**Bacteroides thetaiotaomicron whole-cell proteome across three anaerobic growth media**

Bacteroides thetaiotaomicron is a dominant gut commensal that breaks down dietary and host polysaccharides through polysaccharide utilization loci. These loci encode SusC-like outer-membrane transporters and SusD-like glycan-binding proteins. Cultures were grown anaerobically in peptide-rich LB broth, or in CM medium supplied either with a carbohydrate mixture or with glucose, and whole-cell digests were analysed by label-free LC-MS/MS. The data were collected as part of a multi-species reference set for training de novo peptide sequencing software.

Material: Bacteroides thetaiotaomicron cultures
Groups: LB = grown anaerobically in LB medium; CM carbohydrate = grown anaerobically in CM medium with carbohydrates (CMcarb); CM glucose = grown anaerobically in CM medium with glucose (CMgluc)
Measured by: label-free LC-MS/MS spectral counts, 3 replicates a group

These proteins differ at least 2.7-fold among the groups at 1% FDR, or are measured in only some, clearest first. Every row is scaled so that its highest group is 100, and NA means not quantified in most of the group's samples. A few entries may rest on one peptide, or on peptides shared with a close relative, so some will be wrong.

{"gene_name": "BT_2167", "name": "Elongation factor G", "LB": 100, "CM carbohydrate": 16, "CM glucose": 6}
{"gene_name": "hutU", "name": "Urocanate hydratase", "LB": 100, "CM carbohydrate": 3, "CM glucose": "NA"}
{"gene_name": "BT_3559", "name": "Endonuclease/exonuclease/phosphatase family", "LB": 7, "CM carbohydrate": 81, "CM glucose": 100}
{"gene_name": "bioB", "name": "Biotin biosynthesis bifunctional protein BioAB", "LB": 8, "CM carbohydrate": 100, "CM glucose": 37}
{"gene_name": "BT_3959", "name": "SusD homolog", "LB": 100, "CM carbohydrate": 3, "CM glucose": 6}
{"gene_name": "BT_1450", "name": "Propionyl-CoA carboxylase beta chain", "LB": 100, "CM carbohydrate": 9, "CM glucose": 13}
{"gene_name": "BT_3254", "name": "Dipeptidyl peptidase IV", "LB": 9, "CM carbohydrate": 96, "CM glucose": 100}
{"gene_name": "susB", "name": "Glucan 1,4-alpha-glucosidase SusB", "LB": 27, "CM carbohydrate": 100, "CM glucose": 7}
{"gene_name": "BT_3983", "name": "SusC homolog", "LB": 100, "CM carbohydrate": 5, "CM glucose": 6}
{"gene_name": "BT_2805", "name": "SusC homolog", "LB": 100, "CM carbohydrate": 4, "CM glucose": "NA"}
{"gene_name": "gcvT", "name": "Aminomethyltransferase", "LB": 100, "CM carbohydrate": 17, "CM glucose": 5}
{"gene_name": "BT_2693", "name": "Formiminotransferase-cyclodeaminase", "LB": 100, "CM carbohydrate": 5, "CM glucose": 12}
{"gene_name": "BT_4738", "name": "Formate acetyltransferase", "LB": 14, "CM carbohydrate": 100, "CM glucose": 95}
{"gene_name": "BT_0250", "name": "Dihydroorotase", "LB": 100, "CM carbohydrate": 39, "CM glucose": 10}
{"gene_name": "BT_3340", "name": "Beta-galactosidase", "LB": 100, "CM carbohydrate": 6, "CM glucose": 11}
{"gene_name": "BT_1784", "name": "Uncharacterized protein", "LB": 100, "CM carbohydrate": 17, "CM glucose": 10}
{"gene_name": "BT_1492", "name": "Tyrosine phenol-lyase", "LB": 100, "CM carbohydrate": 18, "CM glucose": 13}
{"gene_name": "BT_1449", "name": "Biotin carboxylase", "LB": 100, "CM carbohydrate": 9, "CM glucose": 16}
{"gene_name": "BT_3233", "name": "Galactose mutarotase-like protein", "LB": 100, "CM carbohydrate": 17, "CM glucose": 10}
{"gene_name": "BT_4240", "name": "Aminoglycoside phosphotransferase domain-containing protein", "LB": 100, "CM carbohydrate": 23, "CM glucose": 9}
{"gene_name": "BT_2944", "name": "Putative UDP-N-acetylglucosamine 2-epimerase", "LB": 15, "CM carbohydrate": 68, "CM glucose": 100}
{"gene_name": "BT_1934", "name": "Cyclin-like protein", "LB": 11, "CM carbohydrate": 77, "CM glucose": 100}
{"gene_name": "BT_2030", "name": "Rpn family recombination-promoting nuclease/putative transposase", "LB": 12, "CM carbohydrate": 74, "CM glucose": 100}
{"gene_name": "BT_1448", "name": "Biotin carboxyl carrier protein", "LB": 100, "CM carbohydrate": 10, "CM glucose": 35}
{"gene_name": "BT_2269", "name": "SusD homolog", "LB": 100, "CM carbohydrate": 36, "CM glucose": 10}
{"gene_name": "hutI", "name": "Imidazolonepropionase", "LB": 100, "CM carbohydrate": 16, "CM glucose": 25}
{"gene_name": "BT_2551", "name": "Phosphate butyryltransferase", "LB": 100, "CM carbohydrate": 27, "CM glucose": 14}
{"gene_name": "BT_1973", "name": "Glutamate dehydrogenase", "LB": 100, "CM carbohydrate": 20, "CM glucose": 19}
{"gene_name": "BT_1334", "name": "PhoH-like protein", "LB": 100, "CM carbohydrate": 40, "CM glucose": 18}
{"gene_name": "BT_4262", "name": "Peptidyl-dipeptidase", "LB": 100, "CM carbohydrate": 43, "CM glucose": 15}
{"gene_name": "lysA", "name": "Diaminopimelate decarboxylase", "LB": 21, "CM carbohydrate": 83, "CM glucose": 100}
{"gene_name": "BT_0644", "name": "Pyruvate phosphate dikinase", "LB": 100, "CM carbohydrate": 36, "CM glucose": 21}
{"gene_name": "BT_2145", "name": "Ribonucleoside-diphosphate reductase alpha chain", "LB": 100, "CM carbohydrate": 34, "CM glucose": 28}
{"gene_name": "BT_2663", "name": "Tetratricopeptide repeat family protein", "LB": 17, "CM carbohydrate": 86, "CM glucose": 100}
{"gene_name": "BT_0418", "name": "Outer membrane porin F", "LB": 100, "CM carbohydrate": 32, "CM glucose": 31}
{"gene_name": "rsmH", "name": "Ribosomal RNA small subunit methyltransferase H", "LB": 100, "CM carbohydrate": 75, "CM glucose": 17}
{"gene_name": "mnmG", "name": "tRNA uridine 5-carboxymethylaminomethyl modification enzyme MnmG", "LB": 23, "CM carbohydrate": 88, "CM glucose": 100}
{"gene_name": "fucI", "name": "L-fucose isomerase", "LB": 100, "CM carbohydrate": 23, "CM glucose": 24}
{"gene_name": "mnmA1", "name": "tRNA-specific 2-thiouridylase MnmA 1", "LB": 20, "CM carbohydrate": 100, "CM glucose": 83}
{"gene_name": "BT_2493", "name": "ROK family transcriptional repressor, with glucokinase domain", "LB": 100, "CM carbohydrate": 25, "CM glucose": 27}
{"gene_name": "BT_3256", "name": "Serine acetyltransferase", "LB": 24, "CM carbohydrate": 98, "CM glucose": 100}
{"gene_name": "BT_0565", "name": "Putative heat shock protein", "LB": 100, "CM carbohydrate": 34, "CM glucose": 36}
{"gene_name": "BT_3767", "name": "Lactaldehyde reductase", "LB": 100, "CM carbohydrate": 23, "CM glucose": 27}
{"gene_name": "BT_0236", "name": "Dipeptidyl-peptidase", "LB": 24, "CM carbohydrate": 100, "CM glucose": 90}
{"gene_name": "rplE", "name": "Large ribosomal subunit protein uL5", "LB": 25, "CM carbohydrate": 100, "CM glucose": 91}
{"gene_name": "BT_2077", "name": "Acetolactate synthase large subunit", "LB": 22, "CM carbohydrate": 83, "CM glucose": 100}
{"gene_name": "BT_1084", "name": "DUF4923 domain-containing protein", "LB": 22, "CM carbohydrate": 88, "CM glucose": 100}
{"gene_name": "BT_3392", "name": "Nitroreductase", "LB": 31, "CM carbohydrate": 98, "CM glucose": 100}
{"gene_name": "BT_1104", "name": "Small heat shock protein", "LB": 100, "CM carbohydrate": 32, "CM glucose": 41}
{"gene_name": "BT_3447", "name": "UDP-N-acetylmuramate--L-alanine ligase", "LB": 100, "CM carbohydrate": 96, "CM glucose": 30}
{"gene_name": "BT_2679", "name": "Putative ion-channel protein, putative oxidoreductase", "LB": 25, "CM carbohydrate": 71, "CM glucose": 100}
{"gene_name": "BT_4098", "name": "Trk system K+ uptake protein trkA", "LB": 32, "CM carbohydrate": 97, "CM glucose": 100}
{"gene_name": "BT_1719", "name": "Sulfopyruvate decarboxylase subunit beta", "LB": 100, "CM carbohydrate": 31, "CM glucose": 32}
{"gene_name": "BT_2403", "name": "Aspartokinase/homoserine dehydrogenase", "LB": 31, "CM carbohydrate": 86, "CM glucose": 100}
{"gene_name": "BT_0421", "name": "Tetratricopeptide repeat (TPR) family protein", "LB": 32, "CM carbohydrate": 91, "CM glucose": 100}
{"gene_name": "lepA", "name": "Elongation factor 4", "LB": 30, "CM carbohydrate": 98, "CM glucose": 100}
{"gene_name": "BT_1072", "name": "DUF4251 domain-containing protein", "LB": 86, "CM carbohydrate": 34, "CM glucose": 100}
{"gene_name": "BT_3561", "name": "DUF5689 domain-containing protein", "LB": 100, "CM carbohydrate": 34, "CM glucose": 37}
{"gene_name": "BT_2017", "name": "Glucose-1-phosphate thymidylyltransferase", "LB": 36, "CM carbohydrate": 71, "CM glucose": 100}
{"gene_name": "BT_2830", "name": "DNA-binding protein HU-beta", "LB": 100, "CM carbohydrate": 35, "CM glucose": 41}
{"gene_name": "BT_1974", "name": "Metallopeptidase family M24, putative Xaa-Pro dipeptidase", "LB": 100, "CM carbohydrate": 69, "CM glucose": 36}
{"gene_name": "BT_1681", "name": "Putative carbonic anhydrase", "LB": 100, "CM carbohydrate": 35, "CM glucose": 64}

Several proteins that peak in LB broth break down amino acids, among them urocanate hydratase, imidazolonepropionase and formiminotransferase-cyclodeaminase of the histidine utilization pathway, and tyrosine phenol-lyase and glutamate dehydrogenase, as expected when peptides are the main carbon source. Several SusC and SusD homologs are also highest in LB, while the glucoamylase SusB peaks with the carbohydrate mixture. The exact composition of the CM media is not specified, and levels come from spectral counts, which are coarse for low-abundance proteins.